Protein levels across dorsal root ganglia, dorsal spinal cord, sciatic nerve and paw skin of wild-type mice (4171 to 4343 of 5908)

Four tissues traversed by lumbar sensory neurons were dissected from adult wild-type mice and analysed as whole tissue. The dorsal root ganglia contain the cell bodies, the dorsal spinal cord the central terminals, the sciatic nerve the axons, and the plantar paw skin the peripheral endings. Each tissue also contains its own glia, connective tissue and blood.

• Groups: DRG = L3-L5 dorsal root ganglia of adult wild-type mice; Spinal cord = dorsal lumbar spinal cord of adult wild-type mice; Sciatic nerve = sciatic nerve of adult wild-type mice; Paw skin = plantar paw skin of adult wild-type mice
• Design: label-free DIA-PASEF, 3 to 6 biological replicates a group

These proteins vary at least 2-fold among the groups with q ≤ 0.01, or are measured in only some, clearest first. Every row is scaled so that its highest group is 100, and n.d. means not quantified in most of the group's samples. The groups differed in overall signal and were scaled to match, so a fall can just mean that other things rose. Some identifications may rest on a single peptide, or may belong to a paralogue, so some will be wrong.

• Kcnip4 – Kv channel-interacting protein 4 — DRG = 19, Spinal cord = 100, Sciatic nerve = n.d., Paw skin = n.d.
• Ergic2 – Endoplasmic reticulum-Golgi intermediate compartment protein 2 — DRG = 100, Spinal cord = 46, Sciatic nerve = 37, Paw skin = 50
• Rhot2 – Mitochondrial Rho GTPase 2 — DRG = 100, Spinal cord = 85, Sciatic nerve = 72, Paw skin = 41
• Nelfa – Negative elongation factor A — DRG = 51, Spinal cord = 30, Sciatic nerve = 56, Paw skin = 100
• Wdr75 – WD repeat-containing protein 75 — DRG = 22, Spinal cord = n.d., Sciatic nerve = n.d., Paw skin = 100
• Prkci – Protein kinase C iota type — DRG = 59, Spinal cord = 42, Sciatic nerve = 42, Paw skin = 100
• Gcdh – Glutaryl-CoA dehydrogenase, mitochondrial — DRG = 59, Spinal cord = 100, Sciatic nerve = 56, Paw skin = 40
• Mettl16 – RNA N(6)-adenosine-methyltransferase METTL16 — DRG = 100, Spinal cord = 29, Sciatic nerve = n.d., Paw skin = 78
• Serpinb1a – Leukocyte elastase inhibitor A — DRG = 40, Spinal cord = 91, Sciatic nerve = 100, Paw skin = 75
• Qtrt1 – Queuine tRNA-ribosyltransferase catalytic subunit 1 — DRG = 52, Spinal cord = 100, Sciatic nerve = 49, Paw skin = 42
• Flii – Protein flightless-1 homolog — DRG = 50, Spinal cord = 85, Sciatic nerve = 100, Paw skin = 73
• Bst2 – Bone marrow stromal antigen 2 — DRG = 26, Spinal cord = n.d., Sciatic nerve = 100, Paw skin = n.d.
• Hnrnpa3 – Heterogeneous nuclear ribonucleoprotein A3 — DRG = 81, Spinal cord = 46, Sciatic nerve = 47, Paw skin = 100
• Pgd – 6-phosphogluconate dehydrogenase, decarboxylating — DRG = 58, Spinal cord = 46, Sciatic nerve = 100, Paw skin = 64
• Ccdc50 – Coiled-coil domain-containing protein 50 — DRG = 53, Spinal cord = 36, Sciatic nerve = 100, Paw skin = 38
• Hmg20a – High mobility group protein 20A — DRG = 97, Spinal cord = 100, Sciatic nerve = n.d., Paw skin = 36
• Pdk1 – [Pyruvate dehydrogenase (acetyl-transferring)] kinase isozyme 1, mitochondrial — DRG = 48, Spinal cord = 100, Sciatic nerve = 44, Paw skin = 55
• Nvl – Nuclear valosin-containing protein-like — DRG = 47, Spinal cord = 43, Sciatic nerve = 34, Paw skin = 100
• Nsa2 – Ribosome biogenesis protein NSA2 homolog — DRG = 16, Spinal cord = n.d., Sciatic nerve = n.d., Paw skin = 100
• Zhx2 – Zinc fingers and homeoboxes protein 2 — DRG = 87, Spinal cord = 35, Sciatic nerve = 91, Paw skin = 100
• Glb1 – Beta-galactosidase — DRG = 77, Spinal cord = 52, Sciatic nerve = 100, Paw skin = 45
• Vps53 – Vacuolar protein sorting-associated protein 53 homolog — DRG = 92, Spinal cord = 100, Sciatic nerve = 73, Paw skin = 47
• Rnps1 – RNA-binding protein with serine-rich domain 1 — DRG = 100, Spinal cord = 51, Sciatic nerve = 40, Paw skin = 83
• Kazn – Kazrin — DRG = 43, Spinal cord = 100, Sciatic nerve = 89, Paw skin = n.d.
• Dagla – Diacylglycerol lipase-alpha — DRG = 39, Spinal cord = 100, Sciatic nerve = 40, Paw skin = n.d.
• Bdh2 – Dehydrogenase/reductase SDR family member 6 — DRG = 53, Spinal cord = 48, Sciatic nerve = 100, Paw skin = 43
• Map1lc3a – Microtubule-associated protein 1 light chain 3 alpha — DRG = 31, Spinal cord = 100, Sciatic nerve = 66, Paw skin = 67
• Slc25a13 – Electrogenic aspartate/glutamate antiporter SLC25A13, mitochondrial — DRG = 54, Spinal cord = 89, Sciatic nerve = 44, Paw skin = 100
• Smpdl3b – Acid sphingomyelinase-like phosphodiesterase 3b — DRG = 40, Spinal cord = 76, Sciatic nerve = 71, Paw skin = 100
• Maco1 – Macoilin — DRG = 77, Spinal cord = 100, Sciatic nerve = n.d., Paw skin = 31
• Aprt – Adenine phosphoribosyltransferase — DRG = 41, Spinal cord = 44, Sciatic nerve = 71, Paw skin = 100
• Fh – Fumarate hydratase, mitochondrial — DRG = 42, Spinal cord = 100, Sciatic nerve = 48, Paw skin = 55
• Scg2 – Secretogranin-2 — DRG = 46, Spinal cord = 100, Sciatic nerve = 34, Paw skin = n.d.
• Smu1 – WD40 repeat-containing protein SMU1 — DRG = 61, Spinal cord = 49, Sciatic nerve = 41, Paw skin = 100
• Cstb – Cystatin-B — DRG = 38, Spinal cord = 68, Sciatic nerve = 100, Paw skin = 92
• Il36g – Interleukin-36 gamma — DRG = n.d., Spinal cord = n.d., Sciatic nerve = 31, Paw skin = 100
• Ttc39c – Tetratricopeptide repeat protein 39C — DRG = 41, Spinal cord = 100, Sciatic nerve = 54, Paw skin = n.d.
• Pggt1b – Geranylgeranyl transferase type-1 subunit beta — DRG = 40, Spinal cord = 46, Sciatic nerve = 76, Paw skin = 100
• Stab1 – Stabilin-1 — DRG = 34, Spinal cord = n.d., Sciatic nerve = 96, Paw skin = 100
• Mfsd2a – Sodium-dependent lysophosphatidylcholine symporter 1 — DRG = 100, Spinal cord = 41, Sciatic nerve = n.d., Paw skin = 35
• Sdhd – Succinate dehydrogenase [ubiquinone] cytochrome b small subunit, mitochondrial — DRG = 27, Spinal cord = 100, Sciatic nerve = n.d., Paw skin = n.d.
• Mlkl – Mixed lineage kinase domain-like protein — DRG = 22, Spinal cord = n.d., Sciatic nerve = 60, Paw skin = 100
• Rptor – Regulatory-associated protein of mTOR — DRG = 93, Spinal cord = 100, Sciatic nerve = 66, Paw skin = 45
• Mup11/Mup17/Mup18/… – Major urinary protein 11 — DRG = 17, Spinal cord = n.d., Sciatic nerve = n.d., Paw skin = 100
• Ptpn3 – Tyrosine-protein phosphatase non-receptor type 3 — DRG = 27, Spinal cord = n.d., Sciatic nerve = n.d., Paw skin = 100
• Plekhd1 – Pleckstrin homology domain-containing family D member 1 — DRG = 63, Spinal cord = 42, Sciatic nerve = 100, Paw skin = n.d.
• Phpt1 – 14 kDa phosphohistidine phosphatase — DRG = 45, Spinal cord = 100, Sciatic nerve = 89, Paw skin = 61
• Mrps21 – Small ribosomal subunit protein bS21m — DRG = 100, Spinal cord = 91, Sciatic nerve = 40, Paw skin = 59
• Doc2a – Double C2-like domain-containing protein alpha — DRG = 28, Spinal cord = 100, Sciatic nerve = n.d., Paw skin = n.d.
• Hikeshi – Protein Hikeshi — DRG = 52, Spinal cord = 64, Sciatic nerve = 100, Paw skin = 37
• Utp14a – U3 small nucleolar RNA-associated protein 14 homolog A — DRG = 22, Spinal cord = n.d., Sciatic nerve = n.d., Paw skin = 100
• Hivep2 – Transcription factor HIVEP2 — DRG = 31, Spinal cord = 100, Sciatic nerve = n.d., Paw skin = n.d.
• Zcchc8 – Zinc finger CCHC domain-containing protein 8 — DRG = 39, Spinal cord = n.d., Sciatic nerve = 44, Paw skin = 100
• Rab12 – Ras-related protein Rab-12 — DRG = 53, Spinal cord = 100, Sciatic nerve = 87, Paw skin = 43
• Cwc27 – Spliceosome-associated protein CWC27 homolog — DRG = 44, Spinal cord = 36, Sciatic nerve = 100, Paw skin = 89
• Pfkp – ATP-dependent 6-phosphofructokinase, platelet type — DRG = 45, Spinal cord = 100, Sciatic nerve = 52, Paw skin = 48
• Dnpep – Aspartyl aminopeptidase — DRG = 48, Spinal cord = 62, Sciatic nerve = 100, Paw skin = 95
• Fer – Tyrosine-protein kinase Fer — DRG = 54, Spinal cord = 90, Sciatic nerve = 100, Paw skin = 42
• Snx13 – Sorting nexin-13 — DRG = 100, Spinal cord = 69, Sciatic nerve = 43, Paw skin = n.d.
• Arhgap6 – Rho GTPase-activating protein 6 — DRG = 40, Spinal cord = 100, Sciatic nerve = 100, Paw skin = n.d.
• Hprt1 – Hypoxanthine-guanine phosphoribosyltransferase — DRG = 41, Spinal cord = 87, Sciatic nerve = 55, Paw skin = 100
• Papss1 – Bifunctional 3'-phosphoadenosine 5'-phosphosulfate synthase 1 — DRG = 49, Spinal cord = 100, Sciatic nerve = 51, Paw skin = 95
• Lrrc1/Scrib – Leucine-rich repeat-containing protein 1 — DRG = 76, Spinal cord = 85, Sciatic nerve = 100, Paw skin = 33
• Syde1 – Rho GTPase-activating protein SYDE1 — DRG = 43, Spinal cord = n.d., Sciatic nerve = 100, Paw skin = 25
• Tbcel – Tubulin-specific chaperone cofactor E-like protein — DRG = 93, Spinal cord = 79, Sciatic nerve = 100, Paw skin = 40
• Cyb5r4 – Cytochrome b5 reductase 4 — DRG = 36, Spinal cord = 69, Sciatic nerve = 45, Paw skin = 100
• Klhl22 – Kelch-like protein 22 — DRG = 78, Spinal cord = 100, Sciatic nerve = 66, Paw skin = 39
• Map4k2 – Mitogen-activated protein kinase kinase kinase kinase 2 — DRG = 42, Spinal cord = 100, Sciatic nerve = 60, Paw skin = n.d.
• Lman1 – Protein ERGIC-53 — DRG = 100, Spinal cord = 44, Sciatic nerve = 51, Paw skin = 74
• Vps4a – Vacuolar protein sorting-associated protein 4A — DRG = 59, Spinal cord = 70, Sciatic nerve = 100, Paw skin = 43
• Crppa – D-ribitol-5-phosphate cytidylyltransferase — DRG = 81, Spinal cord = 100, Sciatic nerve = 42, Paw skin = n.d.
• Ahr — DRG = 51, Spinal cord = n.d., Sciatic nerve = 30, Paw skin = 100
• Agpat3 – 1-acyl-sn-glycerol-3-phosphate acyltransferase gamma — DRG = 69, Spinal cord = 100, Sciatic nerve = 47, Paw skin = 69
• Gusb – Beta-glucuronidase — DRG = 68, Spinal cord = 42, Sciatic nerve = 74, Paw skin = 100
• Ints11 – Integrator complex subunit 11 — DRG = 45, Spinal cord = 30, Sciatic nerve = n.d., Paw skin = 100
• Mrpl40 – Large ribosomal subunit protein mL40 — DRG = 62, Spinal cord = 100, Sciatic nerve = 40, Paw skin = 56
• Numb – Protein numb homolog — DRG = 55, Spinal cord = 100, Sciatic nerve = 46, Paw skin = 58
• Mill2 – MHC class I-like protein MILL2 — DRG = 30, Spinal cord = n.d., Sciatic nerve = 100, Paw skin = n.d.
• Cul4a/Cul4b – Cullin-4A — DRG = 100, Spinal cord = 73, Sciatic nerve = 100, Paw skin = 42
• Pirt – Phosphoinositide-interacting protein — DRG = 100, Spinal cord = n.d., Sciatic nerve = 28, Paw skin = n.d.
• S100a3 – Protein S100-A3 — DRG = n.d., Spinal cord = n.d., Sciatic nerve = 13, Paw skin = 100
• Vps8 – Vacuolar protein sorting-associated protein 8 homolog — DRG = 58, Spinal cord = 100, Sciatic nerve = 42, Paw skin = 49
• Szrd1 – SUZ RNA-binding domain-containing — DRG = 37, Spinal cord = 34, Sciatic nerve = 100, Paw skin = 44
• Ist1 – IST1 homolog — DRG = 41, Spinal cord = 40, Sciatic nerve = 50, Paw skin = 100
• Nek9 – Serine/threonine-protein kinase Nek9 — DRG = 86, Spinal cord = 54, Sciatic nerve = 100, Paw skin = 49
• Ctnnbl1 – Beta-catenin-like protein 1 — DRG = 77, Spinal cord = 100, Sciatic nerve = 43, Paw skin = 78
• Baz2a – Bromodomain adjacent to zinc finger domain protein 2A — DRG = 31, Spinal cord = n.d., Sciatic nerve = 100, Paw skin = 72
• Fchsd1 – F-BAR and double SH3 domains protein 1 — DRG = 53, Spinal cord = 31, Sciatic nerve = 73, Paw skin = 100
• Chadl – Chondroadherin-like protein — DRG = 94, Spinal cord = 37, Sciatic nerve = 100, Paw skin = n.d.
• Hecw2 – E3 ubiquitin-protein ligase HECW2 — DRG = 43, Spinal cord = 100, Sciatic nerve = 45, Paw skin = n.d.
• Itpa – Inosine triphosphate pyrophosphatase — DRG = 43, Spinal cord = 100, Sciatic nerve = 77, Paw skin = 61
• Ash2l – Set1/Ash2 histone methyltransferase complex subunit ASH2 — DRG = 65, Spinal cord = 41, Sciatic nerve = 50, Paw skin = 100
• Yod1 – Ubiquitin thioesterase OTU1 — DRG = n.d., Spinal cord = n.d., Sciatic nerve = 21, Paw skin = 100
• Ca4 – Carbonic anhydrase 4 — DRG = 62, Spinal cord = 100, Sciatic nerve = 58, Paw skin = 26
• Tubgcp2 – Gamma-tubulin complex component 2 — DRG = 60, Spinal cord = 90, Sciatic nerve = 100, Paw skin = 47
• Actl6a – Actin-like protein 6A — DRG = 44, Spinal cord = 100, Sciatic nerve = 50, Paw skin = 52
• Lipa – Lysosomal acid lipase/cholesteryl ester hydrolase — DRG = 100, Spinal cord = 32, Sciatic nerve = 50, Paw skin = 33
• P4htm – Transmembrane prolyl 4-hydroxylase — DRG = 100, Spinal cord = 56, Sciatic nerve = 38, Paw skin = n.d.
• Ppig – Peptidyl-prolyl cis-trans isomerase G — DRG = 83, Spinal cord = 58, Sciatic nerve = 42, Paw skin = 100
• Nme2 – Nucleoside diphosphate kinase B — DRG = 35, Spinal cord = 58, Sciatic nerve = 83, Paw skin = 100
• Ampd1 – AMP deaminase 1 — DRG = 9, Spinal cord = n.d., Sciatic nerve = 76, Paw skin = 100
• Ptges3 – Prostaglandin E synthase 3 — DRG = 59, Spinal cord = 42, Sciatic nerve = 34, Paw skin = 100
• Washc4 – WASH complex subunit 4 — DRG = 100, Spinal cord = 100, Sciatic nerve = 73, Paw skin = 48
• Eif2s3x – Eukaryotic translation initiation factor 2 subunit 3, X-linked — DRG = 73, Spinal cord = 40, Sciatic nerve = 45, Paw skin = 100
• Rps21 – Small ribosomal subunit protein eS21 — DRG = 100, Spinal cord = 41, Sciatic nerve = 35, Paw skin = 97
• Larp1 – La-related protein 1 — DRG = 100, Spinal cord = 48, Sciatic nerve = 64, Paw skin = 79
• Larp7 – La-related protein 7 — DRG = 81, Spinal cord = 41, Sciatic nerve = 59, Paw skin = 100
• Ptcd3 – Small ribosomal subunit protein mS39 — DRG = 96, Spinal cord = 66, Sciatic nerve = 42, Paw skin = 100
• Rbsn – Rabenosyn-5 — DRG = 35, Spinal cord = 49, Sciatic nerve = 56, Paw skin = 100
• Egfr – Epidermal growth factor receptor — DRG = 47, Spinal cord = 32, Sciatic nerve = 100, Paw skin = 85
• Unc80 – Protein unc-80 homolog — DRG = 31, Spinal cord = 100, Sciatic nerve = n.d., Paw skin = n.d.
• Fgf13 – Fibroblast growth factor 13 — DRG = 100, Spinal cord = 37, Sciatic nerve = 36, Paw skin = n.d.
• Aspscr1 – Tether containing UBX domain for GLUT4 — DRG = 57, Spinal cord = 100, Sciatic nerve = 46, Paw skin = 55
• Aldh2 – Aldehyde dehydrogenase, mitochondrial — DRG = 67, Spinal cord = 45, Sciatic nerve = 100, Paw skin = 55
• Farp2 – FERM, ARHGEF and pleckstrin domain-containing protein 2 — DRG = 42, Spinal cord = n.d., Sciatic nerve = 57, Paw skin = 100
• Cln5 – Bis(monoacylglycero)phosphate synthase CLN5 — DRG = 62, Spinal cord = 27, Sciatic nerve = n.d., Paw skin = 100
• Chmp7 – Charged multivesicular body protein 7 — DRG = 57, Spinal cord = 100, Sciatic nerve = 63, Paw skin = 35
• Qrich1 – Transcriptional regulator QRICH1 — DRG = 81, Spinal cord = 38, Sciatic nerve = 87, Paw skin = 100
• Cetn2 – Centrin-2 — DRG = 68, Spinal cord = 97, Sciatic nerve = 100, Paw skin = 41
• Tmem123 – Porimin — DRG = 32, Spinal cord = n.d., Sciatic nerve = 62, Paw skin = 100
• Sumf1 – Formylglycine-generating enzyme — DRG = 64, Spinal cord = 33, Sciatic nerve = 56, Paw skin = 100
• Appl2 – DCC-interacting protein 13-beta — DRG = 49, Spinal cord = 88, Sciatic nerve = 71, Paw skin = 100
• Strn3 – Striatin-3 — DRG = 73, Spinal cord = 100, Sciatic nerve = 61, Paw skin = 48
• Nup62 – Nuclear pore glycoprotein p62 — DRG = 54, Spinal cord = 32, Sciatic nerve = 42, Paw skin = 100
• Ythdf3 – YTH domain-containing family protein 3 — DRG = 100, Spinal cord = 45, Sciatic nerve = 40, Paw skin = 84
• Phip – PH-interacting protein — DRG = 59, Spinal cord = 32, Sciatic nerve = 53, Paw skin = 100
• Shoc2 – Leucine-rich repeat protein SHOC-2 — DRG = 43, Spinal cord = 52, Sciatic nerve = 38, Paw skin = 100
• Gmppa – Mannose-1-phosphate guanylyltransferase regulatory subunit alpha — DRG = 45, Spinal cord = 89, Sciatic nerve = 80, Paw skin = 100
• Trmt6 – tRNA (adenine(58)-N(1))-methyltransferase non-catalytic subunit TRM6 — DRG = 34, Spinal cord = 49, Sciatic nerve = n.d., Paw skin = 100
• Calm1/Calm2/Calm3 – Calmodulin-1 — DRG = 44, Spinal cord = 43, Sciatic nerve = 100, Paw skin = 45
• Sh3bgrl3 – SH3 domain-binding glutamic acid-rich-like protein 3 — DRG = 63, Spinal cord = 49, Sciatic nerve = 100, Paw skin = 37
• Pwp1 – Periodic tryptophan protein 1 homolog — DRG = 29, Spinal cord = 100, Sciatic nerve = n.d., Paw skin = 44
• Snx1 – Sorting nexin-1 — DRG = 58, Spinal cord = 66, Sciatic nerve = 100, Paw skin = 50
• Pfdn6 – Prefoldin subunit 6 — DRG = 100, Spinal cord = 27, Sciatic nerve = n.d., Paw skin = n.d.
• Sh3d19 – SH3 domain-containing protein 19 — DRG = 46, Spinal cord = n.d., Sciatic nerve = 100, Paw skin = 43
• Crkl – Crk-like protein — DRG = 44, Spinal cord = 47, Sciatic nerve = 100, Paw skin = 66
• Rims2 – Regulating synaptic membrane exocytosis protein 2 — DRG = 32, Spinal cord = 100, Sciatic nerve = n.d., Paw skin = n.d.
• Ago1/Ago2 – Protein argonaute-1 — DRG = 41, Spinal cord = 43, Sciatic nerve = 32, Paw skin = 100
• Gosr2 – Golgi SNAP receptor complex member 2 — DRG = 100, Spinal cord = 41, Sciatic nerve = 44, Paw skin = 30
• Tom1 – Target of Myb1 membrane trafficking protein — DRG = 42, Spinal cord = 46, Sciatic nerve = 49, Paw skin = 100
• Hnrnpd – Heterogeneous nuclear ribonucleoprotein D0 — DRG = 100, Spinal cord = 62, Sciatic nerve = 47, Paw skin = 88
• Syt5 – Synaptotagmin-5 — DRG = 36, Spinal cord = 100, Sciatic nerve = n.d., Paw skin = n.d.
• Adam9 – Disintegrin and metalloproteinase domain-containing protein 9 — DRG = 57, Spinal cord = 39, Sciatic nerve = 100, Paw skin = 44
• Dock9 – Dedicator of cytokinesis protein 9 — DRG = 59, Spinal cord = 98, Sciatic nerve = 100, Paw skin = 48
• Mtnd4 – NADH-ubiquinone oxidoreductase chain 4 — DRG = 100, Spinal cord = 69, Sciatic nerve = n.d., Paw skin = 27
• N6amt1 — DRG = 35, Spinal cord = 100, Sciatic nerve = 62, Paw skin = n.d.
• Trim33 – E3 ubiquitin-protein ligase TRIM33 — DRG = 56, Spinal cord = 37, Sciatic nerve = n.d., Paw skin = 100
• Dock8 – Dedicator of cytokinesis protein 8 — DRG = 21, Spinal cord = n.d., Sciatic nerve = n.d., Paw skin = 100
• Lin7c – Protein lin-7 homolog C — DRG = 47, Spinal cord = 62, Sciatic nerve = 100, Paw skin = 37
• Nmd3 – 60S ribosomal export protein NMD3 — DRG = 64, Spinal cord = 36, Sciatic nerve = 30, Paw skin = 100
• Sdk1 – Protein sidekick-1 — DRG = 36, Spinal cord = n.d., Sciatic nerve = 100, Paw skin = n.d.
• Vti1a – Vesicle transport through interaction with t-SNAREs homolog 1A — DRG = 54, Spinal cord = 88, Sciatic nerve = 100, Paw skin = 36
• Zfand6 – AN1-type zinc finger protein 6 — DRG = 100, Spinal cord = 44, Sciatic nerve = 42, Paw skin = 88
• Keap1 – Kelch-like ECH-associated protein 1 — DRG = 51, Spinal cord = 39, Sciatic nerve = n.d., Paw skin = 100
• Haus5 – HAUS augmin-like complex subunit 5 — DRG = 30, Spinal cord = n.d., Sciatic nerve = 73, Paw skin = 100
• Glipr2 – Golgi-associated plant pathogenesis-related protein 1 — DRG = 59, Spinal cord = 77, Sciatic nerve = 100, Paw skin = 44
• Fam241b – Protein FAM241B — DRG = 100, Spinal cord = 31, Sciatic nerve = 91, Paw skin = n.d.
• Amt – Aminomethyltransferase, mitochondrial — DRG = 22, Spinal cord = 100, Sciatic nerve = n.d., Paw skin = n.d.
• Tgfbr3 – Transforming growth factor beta receptor type 3 — DRG = 100, Spinal cord = n.d., Sciatic nerve = 51, Paw skin = 42
• Adi1 – Acireductone dioxygenase — DRG = 44, Spinal cord = 76, Sciatic nerve = 98, Paw skin = 100
• Zdhhc20 – Palmitoyltransferase ZDHHC20 — DRG = 44, Spinal cord = 82, Sciatic nerve = 100, Paw skin = 56
• Bnip1 – Vesicle transport protein SEC20 — DRG = 100, Spinal cord = 97, Sciatic nerve = 47, Paw skin = 47
• Atxn2 – Ataxin-2 — DRG = 100, Spinal cord = 55, Sciatic nerve = 49, Paw skin = 50
• Mrpl58 – Large ribosomal subunit protein mL62 — DRG = 99, Spinal cord = 100, Sciatic nerve = 39, Paw skin = 42
• Fdxr – NADPH:adrenodoxin oxidoreductase, mitochondrial — DRG = 95, Spinal cord = 100, Sciatic nerve = 58, Paw skin = 50
• Pitrm1 – Presequence protease, mitochondrial — DRG = 48, Spinal cord = 74, Sciatic nerve = 64, Paw skin = 100
• Slc8a3 – Sodium/calcium exchanger 3 — DRG = 23, Spinal cord = 100, Sciatic nerve = n.d., Paw skin = n.d.
• Clptm1 – Putative lipid scramblase CLPTM1 — DRG = 97, Spinal cord = 62, Sciatic nerve = 100, Paw skin = 46
• Vps33a – Vacuolar protein sorting-associated protein 33A — DRG = 59, Spinal cord = 65, Sciatic nerve = 46, Paw skin = 100
• Lemd3 – Inner nuclear membrane protein Man1 — DRG = 100, Spinal cord = 45, Sciatic nerve = 49, Paw skin = 51
• Kars1 – Lysine--tRNA ligase — DRG = 84, Spinal cord = 50, Sciatic nerve = 100, Paw skin = 68
• Slc38a1 – Sodium-coupled neutral amino acid symporter 1 — DRG = 30, Spinal cord = 100, Sciatic nerve = n.d., Paw skin = n.d.
• Egln1 – Egl nine homolog 1 — DRG = 45, Spinal cord = 45, Sciatic nerve = 100, Paw skin = n.d.